**Protein levels across seven human cell lines used in solute carrier research (rows 1–184 of 2955)**

Seven adherent human cell lines were each grown to confluence in their standard medium, lysed and profiled by deep label-free proteomics. They are HEK293 Jump-In T-REx (an embryonic kidney-derived line engineered for inducible transgene expression), SK-MEL-28 melanoma, HCT 116 and LS180 colorectal carcinoma, Huh-7 hepatocellular carcinoma, MDA-MB-468 breast carcinoma and 1321N1 astrocytoma. Six of the lines were chosen because together they express about 80% of human solute carrier (SLC) transporters at the RNA level, and they serve as parental lines for knockout and overexpression work; the HEK293 line is used for inducible overexpression.

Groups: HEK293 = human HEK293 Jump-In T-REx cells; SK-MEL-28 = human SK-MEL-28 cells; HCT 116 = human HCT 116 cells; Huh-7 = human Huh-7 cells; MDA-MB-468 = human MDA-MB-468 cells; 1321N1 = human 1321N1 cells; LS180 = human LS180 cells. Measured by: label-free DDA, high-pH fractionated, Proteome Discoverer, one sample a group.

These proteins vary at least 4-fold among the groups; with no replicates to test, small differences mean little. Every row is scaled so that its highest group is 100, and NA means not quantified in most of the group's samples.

symbol,accession,protein,HEK293,SK-MEL-28,HCT 116,Huh-7,MDA-MB-468,1321N1,LS180
VIM,P08670,Vimentin,18,80,<1,29,<1,100,<1
AHNAK,Q09666,Neuroblast differentiation-associated protein AHNAK,7,61,30,48,38,100,26
KRT8,P05787,"Keratin, type II cytoskeletal 8",9,1,60,100,52,3,90
SPTAN1,Q13813,"Spectrin alpha chain, non-erythrocytic 1",27,50,16,100,35,39,67
PLEC,Q15149,Plectin,5,79,82,21,34,100,44
FLNB,O75369,Filamin-B,16,6,24,100,38,56,63
ALDH1A1,P00352,Aldehyde dehydrogenase 1A1,<1,8,<1,100,<1,2,4
SPTBN1,Q01082,"Spectrin beta chain, non-erythrocytic 1",25,47,16,100,31,41,71
LMNA,P02545,Prelamin-A/C,15,98,49,37,73,100,54
KRT18,P05783,"Keratin, type I cytoskeletal 18",5,2,52,86,49,2,100
VCP,P55072,Transitional endoplasmic reticulum ATPase,49,100,31,94,71,46,22
ANXA2,P07355,Annexin A2,17,76,83,76,100,95,77
CAPG,P40121,Macrophage-capping protein,<1,100,6,6,9,16,1
KRT19,P08727,"Keratin, type I cytoskeletal 19",8,2,52,24,100,<1,55
HSPA1B,P0DMV9,Heat shock 70 kDa protein 1B,100,23,37,22,24,25,19
CKB,P12277,Creatine kinase B-type,100,<1,36,47,6,31,26
EZR,P15311,Ezrin,13,14,100,23,21,22,23
VCL,P18206,Vinculin,37,20,45,100,59,74,44
HSPB1,P04792,Heat shock protein beta-1,2,8,53,24,26,100,12
KRT7,P08729,"Keratin, type II cytoskeletal 7",<1,<1,3,<1,100,<1,<1
LDHB,P07195,L-lactate dehydrogenase B chain,96,80,100,2,24,64,69
HMGCS1,Q01581,"Hydroxymethylglutaryl-CoA synthase, cytoplasmic",16,2,3,100,8,4,2
ANXA5,P08758,Annexin A5,16,88,30,100,20,49,10
ANXA1,P04083,Annexin A1,2,71,60,14,57,100,27
YWHAZ,P63104,14-3-3 protein zeta/delta,25,85,89,67,100,52,48
SERPINH1,P50454,Serpin H1,9,20,27,40,23,100,22
AKAP12,Q02952,A-kinase anchor protein 12,10,14,100,5,3,2,2
EGFR,P00533,Epidermal growth factor receptor,3,<1,4,21,100,8,4
TPI1,P60174,Triosephosphate isomerase,64,71,100,97,24,75,80
IDH1,O75874,Isocitrate dehydrogenase [NADP] cytoplasmic,15,43,10,100,34,16,48
WDR1,O75083,WD repeat-containing protein 1,18,54,38,100,46,42,41
PARP1,P09874,Poly [ADP-ribose] polymerase 1,100,39,45,54,46,46,22
ACTN1,P12814,Alpha-actinin-1,22,100,27,61,59,43,32
PHGDH,O43175,D-3-phosphoglycerate dehydrogenase,47,63,22,64,100,31,65
NES,P48681,Nestin,5,<1,2,100,<1,2,<1
RRBP1,Q9P2E9,Ribosome-binding protein 1,13,79,20,100,29,29,21
TUBB,P07437,Tubulin beta chain,39,56,63,56,26,100,15
ANXA6,P08133,Annexin A6,38,100,28,44,14,32,2
TAGLN2,P37802,Transgelin-2,39,16,18,58,100,89,62
ATP1A1,P05023,Sodium/potassium-transporting ATPase subunit alpha-1,28,100,42,89,69,23,47
COL6A3,P12111,Collagen alpha-3(VI) chain,1,3,2,2,2,100,1
FSCN1,Q16658,Fascin,12,5,58,23,2,100,9
PYGB,P11216,"Glycogen phosphorylase, brain form",7,100,14,23,13,32,35
CAP1,Q01518,Adenylyl cyclase-associated protein 1,25,100,56,47,81,26,34
DSP,P15924,Desmoplakin,44,6,47,19,100,10,89
GPI,P06744,Glucose-6-phosphate isomerase,86,66,67,31,100,17,90
AHNAK2,Q8IVF2,Protein AHNAK2,3,4,5,3,5,100,3
PC,P11498,"Pyruvate carboxylase, mitochondrial",5,14,9,100,17,6,13
CALU,O43852,Calumenin,25,100,20,36,24,38,18
VIL1,P09327,Villin-1,1,2,1,100,<1,2,56
MKI67,P46013,Proliferation marker protein Ki-67,54,42,100,27,46,59,14
CAD,P27708,Multifunctional protein CAD,100,41,54,18,37,71,46
CKAP4,Q07065,Cytoskeleton-associated protein 4,33,10,25,100,19,73,25
GSTO1,P78417,Glutathione S-transferase omega-1,42,89,33,100,14,36,30
LGALS4,P56470,Galectin-4,<1,3,<1,<1,<1,<1,100
HK2,P52789,Hexokinase-2,11,100,11,12,18,11,18
ANXA4,P09525,Annexin A4,7,22,13,100,23,8,54
MSN,P26038,Moesin,14,100,28,3,50,60,18
CDC37,Q16543,Hsp90 co-chaperone Cdc37,22,31,50,28,100,30,23
CLIC1,O00299,Chloride intracellular channel protein 1,24,65,68,100,93,81,56
ACAT2,Q9BWD1,"Acetyl-CoA acetyltransferase, cytosolic",27,14,7,100,38,18,17
SLC12A2,P55011,Solute carrier family 12 member 2,9,9,10,12,41,9,100
LGALS3,P17931,Galectin-3,4,100,10,15,20,10,63
UGDH,O60701,UDP-glucose 6-dehydrogenase,8,46,21,100,9,27,74
HADHB,P55084,"Trifunctional enzyme subunit beta, mitochondrial",30,100,21,47,43,32,27
IPO5,O00410,Importin-5,36,19,73,45,49,100,43
H1-5,P16401,Histone H1.5,<1,47,<1,100,75,72,46
CRABP2,P29373,Cellular retinoic acid-binding protein 2,<1,<1,9,<1,100,1,<1
RNH1,P13489,Ribonuclease inhibitor,23,69,38,36,36,100,45
STAT1,P42224,Signal transducer and activator of transcription 1-alpha/beta,17,100,16,31,46,37,20
MTTP,P55157,Microsomal triglyceride transfer protein large subunit,5,<1,<1,100,<1,<1,1
CSTB,P04080,Cystatin-B,14,100,17,10,49,34,43
AGR2,O95994,Anterior gradient protein 2 homolog,<1,<1,<1,<1,7,<1,100
VAT1,Q99536,Synaptic vesicle membrane protein VAT-1 homolog,14,100,18,31,10,26,12
LRRC59,Q96AG4,Leucine-rich repeat-containing protein 59,29,48,63,46,20,100,43
SLC25A5,P05141,ADP/ATP translocase 2,20,18,38,35,100,19,29
MYOF,Q9NZM1,Myoferlin,5,95,79,13,100,73,59
TAGLN,Q01995,Transgelin,<1,<1,3,100,1,<1,1
RANGAP1,P46060,Ran GTPase-activating protein 1,45,52,53,54,23,100,26
BCAP31,P51572,B-cell receptor-associated protein 31,26,50,22,27,100,18,26
DPP3,Q9NY33,Dipeptidyl peptidase 3,8,14,14,100,38,14,24
SLC3A2,P08195,Amino acid transporter heavy chain SLC3A2,11,64,65,100,35,51,67
CALD1,Q05682,Caldesmon,16,36,11,100,28,20,7
S100A9,P06702,Protein S100-A9,<1,<1,1,<1,100,<1,<1
NAP1L1,P55209,Nucleosome assembly protein 1-like 1,36,25,44,34,17,100,20
CAVIN1,Q6NZI2,Caveolae-associated protein 1,5,22,17,5,6,100,<1
DPYSL2,Q16555,Dihydropyrimidinase-related protein 2,39,24,13,64,47,100,51
PFKP,Q01813,"ATP-dependent 6-phosphofructokinase, platelet type",60,23,100,2,40,54,19
LANCL2,Q9NS86,LanC-like protein 2,3,2,2,2,100,2,4
PPA1,Q15181,Inorganic pyrophosphatase,83,24,64,55,100,51,43
CORO1B,Q9BR76,Coronin-1B,13,26,17,100,61,13,32
MYH10,P35580,Myosin-10,87,100,16,57,21,10,8
EPPK1,P58107,Epiplakin,55,7,22,53,21,5,100
LAP3,P28838,Cytosol aminopeptidase,25,40,38,100,35,42,53
IDH2,P48735,"Isocitrate dehydrogenase [NADP], mitochondrial",17,20,9,66,69,12,100
S100A6,P06703,Protein S100-A6,1,32,51,33,89,32,100
IGF2BP1,Q9NZI8,Insulin-like growth factor 2 mRNA-binding protein 1,62,3,3,100,2,<1,<1
BLVRB,P30043,Flavin reductase (NADPH),4,14,10,4,21,100,6
CAPN1,P07384,Calpain-1 catalytic subunit,9,14,47,16,100,10,62
PDLIM5,Q96HC4,PDZ and LIM domain protein 5,19,19,32,100,31,33,23
SMC1A,Q14683,Structural maintenance of chromosomes protein 1A,100,23,35,40,45,46,33
FH,P07954,"Fumarate hydratase, mitochondrial",19,52,33,46,100,41,40
ERP29,P30040,Endoplasmic reticulum resident protein 29,11,65,30,100,32,36,30
FLNC,Q14315,Filamin-C,4,3,40,100,2,32,3
ITGB1,P05556,Integrin beta-1,42,36,52,100,16,78,59
CPOX,P36551,"Oxygen-dependent coproporphyrinogen-III oxidase, mitochondrial",11,22,100,16,8,21,14
ACO2,Q99798,"Aconitate hydratase, mitochondrial",39,100,22,31,35,21,60
CTNNA1,P35221,Catenin alpha-1,27,42,66,100,3,59,48
LGALS1,P09382,Galectin-1,<1,100,25,3,17,66,1
ACOT7,O00154,Cytosolic acyl coenzyme A thioester hydrolase,29,100,52,27,21,55,25
ANXA3,P12429,Annexin A3,5,12,100,91,64,2,25
PRDX2,P32119,Peroxiredoxin-2,68,6,42,63,54,41,100
CTSB,P07858,Cathepsin B,6,100,16,10,19,15,22
S100A8,P05109,Protein S100-A8,<1,<1,<1,<1,100,<1,<1
KPNA2,P52292,Importin subunit alpha-1,55,15,100,34,20,46,9
OAT,P04181,"Ornithine aminotransferase, mitochondrial",100,73,45,24,65,28,12
DNMT1,P26358,DNA (cytosine-5)-methyltransferase 1,55,21,48,31,100,36,29
DLAT,P10515,"Dihydrolipoyllysine-residue acetyltransferase component of pyruvate dehydrogenase complex, mitochondrial",17,13,26,100,26,13,20
SCIN,Q9Y6U3,Scinderin,12,100,<1,2,1,1,<1
PLIN3,O60664,Perilipin-3,13,68,100,76,61,79,27
TFRC,P02786,Transferrin receptor protein 1,14,76,76,100,43,92,51
ETFB,P38117,Electron transfer flavoprotein subunit beta,45,56,44,100,43,15,62
IGF2R,P11717,Cation-independent mannose-6-phosphate receptor,25,100,33,45,19,28,38
C1QBP,Q07021,"Complement component 1 Q subcomponent-binding protein, mitochondrial",60,45,100,53,18,71,45
ATP6V1A,P38606,V-type proton ATPase catalytic subunit A,25,100,31,45,54,17,31
ITGB4,P16144,Integrin beta-4,2,13,65,2,24,3,100
ASS1,P00966,Argininosuccinate synthase,5,2,7,7,100,17,41
SEPTIN9,Q9UHD8,Septin-9,22,100,67,57,89,33,45
SFN,P31947,14-3-3 protein sigma,2,2,89,14,100,2,47
CSDE1,O75534,Cold shock domain-containing protein E1,66,66,100,61,56,58,23
MUC5AC,P98088,Mucin-5AC,1,3,1,1,1,1,100
CD44,P16070,CD44 antigen,2,43,23,6,100,50,33
HK1,P19367,Hexokinase-1,63,57,15,3,51,100,26
SERPINB5,P36952,Serpin B5,1,2,9,<1,6,18,100
SERPINB1,P30740,Leukocyte elastase inhibitor,9,20,23,40,48,1,100
LASP1,Q14847,LIM and SH3 domain protein 1,11,33,38,100,42,23,41
DPYSL3,Q14195,Dihydropyrimidinase-related protein 3,23,6,9,19,3,100,7
PSPH,P78330,Phosphoserine phosphatase,10,15,7,93,100,2,7
PSAP,P07602,Prosaposin,38,100,31,64,39,19,45
RCN1,Q15293,Reticulocalbin-1,38,49,40,20,100,19,46
CTTN,Q14247,Src substrate cortactin,25,39,27,41,100,20,54
SEC22B,O75396,Vesicle-trafficking protein SEC22b,19,100,13,29,28,31,22
FABP1,P07148,"Fatty acid-binding protein, liver",<1,<1,<1,100,<1,<1,5
CSRP1,P21291,Cysteine and glycine-rich protein 1,18,55,10,100,45,25,36
UCHL1,P09936,Ubiquitin carboxyl-terminal hydrolase isozyme L1,100,14,1,33,2,95,3
PFAS,O15067,Phosphoribosylformylglycinamidine synthase,100,35,49,64,15,75,69
SCFD1,Q8WVM8,Sec1 family domain-containing protein 1,25,13,13,100,14,21,17
STAU1,O95793,Double-stranded RNA-binding protein Staufen homolog 1,29,68,39,49,43,100,24
YWHAH,Q04917,14-3-3 protein eta,28,55,24,41,100,27,40
SEC31A,O94979,Protein transport protein Sec31A,32,59,17,100,32,49,19
TECR,Q9NZ01,Very-long-chain enoyl-CoA reductase,19,30,23,36,100,15,47
UGP2,Q16851,UTP--glucose-1-phosphate uridylyltransferase,33,97,19,100,75,52,39
DBN1,Q16643,Drebrin,31,18,43,100,29,32,3
GLS,O94925,"Glutaminase kidney isoform, mitochondrial",20,100,19,35,17,45,28
ACTL6A,O96019,Actin-like protein 6A,19,25,19,28,22,100,20
COMT,P21964,Catechol O-methyltransferase,12,100,16,7,41,11,33
GET3,O43681,ATPase GET3,18,40,19,21,23,100,21
NHERF1,O14745,Na(+)/H(+) exchange regulatory cofactor NHE-RF1,16,9,32,62,100,17,46
MVP,Q14764,Major vault protein,3,100,39,4,45,37,63
S100A10,P60903,Protein S100-A10,5,38,22,49,15,100,18
MELTF,P08582,Melanotransferrin,4,100,4,2,<1,2,<1
CTNNB1,P35222,Catenin beta-1,15,20,39,37,37,27,100
ALDH2,P05091,"Aldehyde dehydrogenase, mitochondrial",9,<1,12,100,29,2,94
MAP1B,P46821,Microtubule-associated protein 1B,91,23,7,38,10,100,8
CNN2,Q99439,Calponin-2,3,10,41,100,35,22,36
AIFM1,O95831,"Apoptosis-inducing factor 1, mitochondrial",69,100,35,69,61,18,65
CLIC4,Q9Y696,Chloride intracellular channel protein 4,33,56,12,27,60,100,30
TJP2,Q9UDY2,Tight junction protein 2,22,40,12,100,50,49,26
DSTN,P60981,Destrin,14,92,42,65,100,45,54
PDLIM1,O00151,PDZ and LIM domain protein 1,35,8,26,100,23,25,34
RPL22,P35268,Large ribosomal subunit protein eL22,97,45,23,78,68,100,37
ETFA,P13804,"Electron transfer flavoprotein subunit alpha, mitochondrial",35,68,35,100,46,17,53
APOE,P02649,Apolipoprotein E,3,10,1,100,3,4,1
MYO6,Q9UM54,Unconventional myosin-VI,68,15,37,37,100,24,24
ITGA6,P23229,Integrin alpha-6,12,25,30,32,14,30,100
TPT1,P13693,Translationally-controlled tumor protein,18,52,79,67,43,100,28
H1-0,P07305,Histone H1.0,4,12,37,14,17,4,100
CAPN2,P17655,Calpain-2 catalytic subunit,36,72,72,15,100,58,20
MAPK1,P28482,Mitogen-activated protein kinase 1,29,100,27,57,23,23,21
PRDX5,P30044,"Peroxiredoxin-5, mitochondrial",16,31,45,60,100,64,64
PNP,P00491,Purine nucleoside phosphorylase,59,2,49,58,100,56,65
PGM1,P36871,Phosphoglucomutase-1,41,85,22,35,100,23,11
TES,Q9UGI8,Testin,46,49,59,100,65,5,55
LRP1,Q07954,Prolow-density lipoprotein receptor-related protein 1,10,18,4,100,4,14,6

Epithelial keratins 8 and 18 are high in the four carcinoma lines (keratin 19 also, though only moderate in Huh-7) but barely detected in SK-MEL-28 and 1321N1, which instead carry most of the vimentin, as expected for a melanoma and a glial tumour line. EGFR peaks sharply in MDA-MB-468, a line known for EGFR gene amplification, and ALDH1A1 and HMGCS1 peak in the liver-derived Huh-7. Each line was measured once and grown in its own medium, so differences mix cell identity with culture conditions.